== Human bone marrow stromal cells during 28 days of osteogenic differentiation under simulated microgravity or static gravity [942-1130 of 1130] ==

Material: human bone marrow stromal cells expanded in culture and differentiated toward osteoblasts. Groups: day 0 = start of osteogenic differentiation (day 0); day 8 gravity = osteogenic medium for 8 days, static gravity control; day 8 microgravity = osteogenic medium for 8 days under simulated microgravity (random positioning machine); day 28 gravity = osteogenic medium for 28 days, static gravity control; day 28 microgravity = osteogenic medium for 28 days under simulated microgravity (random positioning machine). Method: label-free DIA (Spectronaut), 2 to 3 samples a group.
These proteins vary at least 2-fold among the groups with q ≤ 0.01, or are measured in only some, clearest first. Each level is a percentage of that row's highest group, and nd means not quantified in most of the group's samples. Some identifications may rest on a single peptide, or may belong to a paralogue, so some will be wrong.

gene,accession,protein name,day 0,day 8 gravity,day 8 microgravity,day 28 gravity,day 28 microgravity
HINT3,Q9NQE9,Adenosine 5'-monophosphoramidase HINT3,44,40,39,69,100
PGM2,Q96G03,Phosphopentomutase,47,89,100,77,89
RBBP4,Q09028,Histone-binding protein RBBP4,100,61,57,38,54
HEBP1,Q9NRV9,Heme-binding protein 1,41,98,82,100,95
GCLM,P48507,Glutamate--cysteine ligase regulatory subunit,42,100,73,66,61
PHAX,Q9H814,Phosphorylated adapter RNA export protein,100,45,52,39,39
CCDC50,Q8IVM0,Coiled-coil domain-containing protein 50,39,100,92,73,92
ABHD14B,Q96IU4,Putative protein-lysine deacylase ABHD14B,35,58,52,100,71
NIFK,Q9BYG3,MKI67 FHA domain-interacting nucleolar phosphoprotein,100,61,51,37,48
ACOX3,O15254,Peroxisomal acyl-coenzyme A oxidase 3,57,85,100,38,77
ZFPL1,O95159,Zinc finger protein-like 1,100,48,70,54,36
DCTN6,O00399,Dynactin subunit 6,37,76,100,57,84
MTHFD1L,Q6UB35,"Monofunctional C1-tetrahydrofolate synthase, mitochondrial",70,66,96,48,100
XPR1,Q9UBH6,Solute carrier family 53 member 1,100,46,nd,63,38
PXN,P49023,Paxillin,42,100,73,76,98
SMU1,Q2TAY7,WD40 repeat-containing protein SMU1,100,59,55,45,37
AGPAT1,Q99943,1-acyl-sn-glycerol-3-phosphate acyltransferase alpha,85,61,44,100,50
ADAMTS1,Q9UHI8,A disintegrin and metalloproteinase with thrombospondin motifs 1,70,100,65,44,39
FUS,P35637,RNA-binding protein FUS,100,61,59,48,61
SF3B4,Q15427,Splicing factor 3B subunit 4,100,58,58,35,55
RCN3,Q96D15,Reticulocalbin-3,100,51,74,36,45
FNDC3B,Q53EP0,Fibronectin type III domain-containing protein 3B,100,75,48,59,42
ADAM17,P78536,Disintegrin and metalloproteinase domain-containing protein 17,43,69,58,94,100
SRC,P12931,Proto-oncogene tyrosine-protein kinase Src,44,100,87,72,79
KRR1,Q13601,KRR1 small subunit processome component homolog,100,50,73,39,55
HCFC1,P51610,Host cell factor 1,100,46,47,51,63
DNAJC13,O75165,DnaJ homolog subfamily C member 13,91,79,50,100,100
DPP4,P27487,Dipeptidyl peptidase 4,40,100,97,57,49
SCUBE3,Q8IX30,"Signal peptide, CUB and EGF-like domain-containing protein 3",38,100,78,61,75
PLA2G4A,P47712,Cytosolic phospholipase A2,100,41,50,63,46
PA2G4,Q9UQ80,Proliferation-associated protein 2G4,84,79,100,45,59
SLC4A1AP,Q9BWU0,Kanadaptin,100,51,43,62,61
TEX10,Q9NXF1,Testis-expressed protein 10,100,87,38,67,80
PAFAH1B2,P68402,Platelet-activating factor acetylhydrolase IB subunit alpha2,36,60,73,77,100
SQSTM1,Q13501,Sequestosome-1,100,97,79,47,52
STXBP5,Q5T5C0,Syntaxin-binding protein 5,45,70,53,79,100
PACS2,Q86VP3,Phosphofurin acidic cluster sorting protein 2,65,51,41,100,100
DPAGT1,Q9H3H5,UDP-N-acetylglucosamine--dolichyl-phosphate N-acetylglucosaminephosphotransferase,100,90,42,100,42
PALLD,Q8WX93,Palladin,42,86,90,100,96
TP53I11,O14683,Tumor protein p53-inducible protein 11,49,100,39,94,64
ECHDC1,Q9NTX5,Ethylmalonyl-CoA decarboxylase,40,52,53,100,81
RAB32,Q13637,Ras-related protein Rab-32,100,57,42,51,43
MGST3,O14880,"Glutathione S-transferase 3, mitochondrial",37,49,36,100,53
RAP1B,P61224,Ras-related protein Rap-1b,37,72,71,100,78
DST,Q03001,Dystonin,53,39,100,52,37
DDT,P30046,D-dopachrome decarboxylase,40,66,73,100,88
HNRNPL,P14866,Heterogeneous nuclear ribonucleoprotein L,100,52,56,42,50
SF1,Q15637,Splicing factor 1,100,71,71,58,41
MAP1B,P46821,Microtubule-associated protein 1B,71,54,43,100,66
ENPP1,P22413,Ectonucleotide pyrophosphatase/phosphodiesterase family member 1,44,55,53,61,100
RILPL1,Q5EBL4,RILP-like protein 1,43,62,100,43,42
PROCR,Q9UNN8,Endothelial protein C receptor,89,57,39,100,93
ESYT1,Q9BSJ8,Extended synaptotagmin-1,100,59,50,62,53
AKR1A1,P14550,Aldo-keto reductase family 1 member A1,47,61,56,86,100
MESD,Q14696,LRP chaperone MESD,100,53,39,94,92
PRKACB,P22694,cAMP-dependent protein kinase catalytic subunit beta,45,95,100,73,61
MTA2,O94776,Metastasis-associated protein MTA2,100,47,64,44,44
CLPTM1L,Q96KA5,Lipid scramblase CLPTM1L,100,45,39,64,55
PLXND1,Q9Y4D7,Plexin-D1,84,77,44,100,92
ANXA1,P04083,Annexin A1,50,93,100,74,96
PRKAG1,P54619,5'-AMP-activated protein kinase subunit gamma-1,49,100,93,91,69
DERL1,Q9BUN8,Derlin-1,100,72,47,83,81
YBX3,P16989,Y-box-binding protein 3,100,68,67,46,45
IPO8,O15397,Importin-8,100,41,40,55,50
ECH1,Q13011,"Delta(3,5)-Delta(2,4)-dienoyl-CoA isomerase, mitochondrial",47,90,100,93,92
PEBP1,P30086,Phosphatidylethanolamine-binding protein 1,39,69,75,100,74
EIF4A3,P38919,Eukaryotic initiation factor 4A-III,100,86,85,42,58
RFTN1,Q14699,Raftlin,44,69,77,100,70
PHKG2,P15735,"Phosphorylase b kinase gamma catalytic chain, liver/testis isoform",45,86,88,100,90
BLMH,Q13867,Bleomycin hydrolase,49,90,94,88,100
CNOT6L/CNOT6,Q96LI5,CCR4-NOT transcription complex subunit 6-like,100,61,71,40,65
PUM3,Q15397,Pumilio homolog 3,100,43,47,44,41
LHPP,Q9H008,Phospholysine phosphohistidine inorganic pyrophosphate phosphatase,45,93,75,100,93
YARS1,P54577,"Tyrosine--tRNA ligase, cytoplasmic",85,84,100,43,57
TRAM1,Q15629,Translocating chain-associated membrane protein 1,100,73,40,82,49
GAPDH,P04406,Glyceraldehyde-3-phosphate dehydrogenase,44,79,100,46,58
GSTP1,P09211,Glutathione S-transferase P,48,97,97,100,98
SUGP2,Q8IX01,SURP and G-patch domain-containing protein 2,100,42,48,70,47
SYMPK,Q92797,Symplekin,100,57,50,51,48
UBE2V1,Q13404,Ubiquitin-conjugating enzyme E2 variant 1,45,70,100,57,68
GLE1,Q53GS7,mRNA export factor GLE1,100,nd,nd,44,nd
AGFG1,P52594,Arf-GAP domain and FG repeat-containing protein 1,47,100,89,64,72
P3H3,Q8IVL6,Prolyl 3-hydroxylase 3,100,41,43,42,54
STARD13,Q9Y3M8,StAR-related lipid transfer protein 13,78,58,44,90,100
HK2,P52789,Hexokinase-2,88,69,46,100,42
NAMPT,P43490,Nicotinamide phosphoribosyltransferase,59,100,76,48,52
NEK7,Q8TDX7,Serine/threonine-protein kinase Nek7,100,57,64,63,42
SNRPD2,P62316,Small nuclear ribonucleoprotein Sm D2,100,41,62,44,50
TIA1,P31483,Cytotoxic granule associated RNA binding protein TIA1,100,78,93,43,58
CYCS,P99999,Cytochrome c,45,88,82,100,91
PEAK1,Q9H792,Inactive tyrosine-protein kinase PEAK1,45,69,43,100,84
DARS2,Q6PI48,"Aspartate--tRNA ligase, mitochondrial",100,54,43,86,69
PIGT,Q969N2,GPI-anchor transamidase component PIGT,100,69,69,57,40
SPR,P35270,Sepiapterin reductase,42,74,42,100,75
PTDSS1,P48651,Phosphatidylserine synthase 1,92,70,42,100,83
ITGA3,P26006,Integrin alpha-3,58,46,52,53,100
MYO9B,Q13459,Unconventional myosin-IXb,100,67,43,66,59
RBM12,Q9NTZ6,RNA-binding protein 12,100,66,67,45,44
CEP170,Q5SW79,Centrosomal protein of 170 kDa,100,43,47,58,53
CAST,P20810,Calpastatin,48,85,54,100,99
IPO9,Q96P70,Importin-9,100,43,53,76,43
CCN2,P29279,CCN family member 2,46,92,100,47,67
EMC3,Q9P0I2,ER membrane protein complex subunit 3,100,57,63,45,41
SCRIB,Q14160,Protein scribble homolog,100,62,46,70,87
CKAP4,Q07065,Cytoskeleton-associated protein 4,100,61,74,45,42
DNPEP,Q9ULA0,Aspartyl aminopeptidase,43,74,100,64,59
SF3B3,Q15393,Splicing factor 3B subunit 3,100,53,50,51,53
ABCD3,P28288,ATP-binding cassette sub-family D member 3,100,70,62,57,44
HSPA5,P11021,Endoplasmic reticulum chaperone BiP,100,49,58,48,48
CMTR1,Q8N1G2,Cap-specific mRNA (nucleoside-2'-O-)-methyltransferase 1,100,69,70,44,55
EIF2A,Q9BY44,Eukaryotic translation initiation factor 2A,100,64,66,43,58
TCERG1,O14776,Transcription elongation regulator 1,100,42,52,50,47
HTATSF1,O43719,17S U2 SnRNP complex component HTATSF1,100,nd,nd,47,nd
MRI1,Q9BV20,Methylthioribose-1-phosphate isomerase,48,97,86,46,100
ALG12,Q9BV10,"Dol-P-Man:Man(7)GlcNAc(2)-PP-Dol alpha-1,6-mannosyltransferase",76,44,nd,100,59
TRIP12,Q14669,E3 ubiquitin-protein ligase TRIP12,100,72,47,94,80
CASP4/CASP12,P49662,Caspase-4,100,68,47,77,44
SF3A3,Q12874,Splicing factor 3A subunit 3,100,55,55,49,52
MPG,P29372,DNA-3-methyladenine glycosylase,100,44,44,43,44
SNRPA,P09012,U1 small nuclear ribonucleoprotein A,100,69,70,48,60
COX4I1,P13073,"Cytochrome c oxidase subunit 4 isoform 1, mitochondrial",46,81,100,84,88
CD9,P21926,CD9 antigen,60,96,43,100,81
INPPL1,O15357,"Phosphatidylinositol 3,4,5-trisphosphate 5-phosphatase 2",48,100,79,58,56
SIL1,Q9H173,Nucleotide exchange factor SIL1,100,59,54,56,48
EDC4,Q6P2E9,Enhancer of mRNA-decapping protein 4,100,50,44,63,63
TRIP11,Q15643,Thyroid receptor-interacting protein 11,100,60,44,73,63
TMEM214,Q6NUQ4,Transmembrane protein 214,100,75,49,52,49
ME1,P48163,NADP-dependent malic enzyme,48,99,89,81,100
GPX4,P36969,Phospholipid hydroperoxide glutathione peroxidase GPX4,45,63,61,100,82
EPS15L1,Q9UBC2,Epidermal growth factor receptor substrate 15-like 1,48,74,58,100,86
MPDU1,O75352,Mannose-P-dolichol utilization defect 1 protein,86,91,45,100,66
SRPRB,Q9Y5M8,Signal recognition particle receptor subunit beta,100,62,48,58,47
OTUD4,Q01804,OTU domain-containing protein 4,44,97,100,57,76
ERP29,P30040,Endoplasmic reticulum resident protein 29,100,66,49,64,53
SMTN,P53814,Smoothelin,48,77,99,75,100
ATP1B1,P05026,Sodium/potassium-transporting ATPase subunit beta-1,44,68,48,91,100
PRDX6,P30041,Peroxiredoxin-6,46,71,81,100,92
HEXB,P07686,Beta-hexosaminidase subunit beta,49,70,54,100,69
CRK,P46108,Adapter molecule crk,50,82,78,100,94
NFS1,Q9Y697,Cysteine desulfurase,43,94,100,70,72
EHD1,Q9H4M9,EH domain-containing protein 1,67,73,100,49,62
POLDIP3,Q9BY77,Polymerase delta-interacting protein 3,100,57,51,44,48
PRPF4,O43172,U4/U6 small nuclear ribonucleoprotein Prp4,100,48,44,52,46
RPA1,P27694,Replication protein A 70 kDa DNA-binding subunit,100,43,59,48,53
SNRNP40,Q96DI7,U5 small nuclear ribonucleoprotein 40 kDa protein,100,72,66,43,47
GNS,P15586,N-acetylglucosamine-6-sulfatase,68,61,48,93,100
IDH2,P48735,"Isocitrate dehydrogenase [NADP], mitochondrial",48,58,81,100,99
MIOS,Q9NXC5,GATOR2 complex protein MIOS,49,68,65,97,100
LNPK,Q9C0E8,Endoplasmic reticulum junction formation protein lunapark,64,70,49,100,98
MATR3,P43243,Matrin-3,100,44,58,56,49
XRCC1,P18887,DNA repair protein XRCC1,100,49,60,45,88
NHLRC2,Q8NBF2,NHL repeat-containing protein 2,50,66,81,68,100
MMS19,Q96T76,MMS19 nucleotide excision repair protein homolog,100,62,57,56,48
LRBA,P50851,Lipopolysaccharide-responsive and beige-like anchor protein,100,45,nd,95,94
UVRAG,Q9P2Y5,UV radiation resistance-associated gene protein,61,78,100,46,78
MON2,Q7Z3U7,Protein MON2 homolog,100,59,45,67,80
PRRC2A,P48634,Protein PRRC2A,92,100,48,96,98
ITGA5,P08648,Integrin alpha-5,46,79,79,70,100
FRMD6,Q96NE9,FERM domain-containing protein 6,100,75,99,53,49
FAM50A,Q14320,Protein FAM50A,100,50,52,55,46
PRPF19,Q9UMS4,Pre-mRNA-processing factor 19,100,74,84,49,53
GNAI2,P04899,Guanine nucleotide-binding protein G(i) subunit alpha-2,100,71,45,57,56
SNX17,Q15036,Sorting nexin-17,100,47,73,55,62
MYL12B/MYL12A,O14950,Myosin regulatory light chain 12B,45,72,100,75,98
NPTN,Q9Y639,Neuroplastin,100,79,54,81,48
PRRX1,P54821,Paired mesoderm homeobox protein 1,100,71,48,85,79
CALCOCO1,Q9P1Z2,Calcium-binding and coiled-coil domain-containing protein 1,55,50,100,90,94
OXR1,Q8N573,Oxidation resistance protein 1,48,84,88,84,100
EFHD2,Q96C19,EF-hand domain-containing protein D2,100,46,47,52,60
LAMB2,P55268,Laminin subunit beta-2,100,53,48,56,64
SERPINB9,P50453,Serpin B9,nd,55,47,100,79
IPO7,O95373,Importin-7,100,67,68,59,48
IVD,P26440,"Isovaleryl-CoA dehydrogenase, mitochondrial",46,81,87,100,94
GBP1,P32455,Guanylate-binding protein 1,46,73,98,100,96
ENG,P17813,Endoglin,100,84,72,48,72
KIAA1671,Q9BY89,Uncharacterized protein KIAA1671,65,58,49,100,91
DOCK7,Q96N67,Dedicator of cytokinesis protein 7,100,69,48,67,67
SPHK1,Q9NYA1,Sphingosine kinase 1,100,47,64,55,83
DNAJB11,Q9UBS4,DnaJ homolog subfamily B member 11,100,75,78,48,53
SESN2,P58004,Sestrin-2,100,47,57,nd,nd
PWP2,Q15269,Periodic tryptophan protein 2 homolog,100,50,47,nd,nd
GPAM,Q9HCL2,"Glycerol-3-phosphate acyltransferase 1, mitochondrial",47,77,72,100,73
EIF4G3,A0A0U1RQK7,Eukaryotic translation initiation factor 4 gamma 3,78,100,48,91,90
DCUN1D1,Q96GG9,DCN1-like protein 1,48,99,100,100,77
GNPDA1,P46926,Glucosamine-6-phosphate deaminase 1,49,62,49,100,71
HNRNPAB,Q99729,Heterogeneous nuclear ribonucleoprotein A/B,100,62,58,50,63
PUF60,Q9UHX1,Poly(U)-binding-splicing factor PUF60,100,61,70,50,52
PANK4,Q9NVE7,4'-phosphopantetheine phosphatase,48,74,95,68,100
MAP1LC3B2/MAP1LC3B/MAP1LC3A,A6NCE7,Microtubule-associated protein 1 light chain 3 beta 2,100,53,49,75,66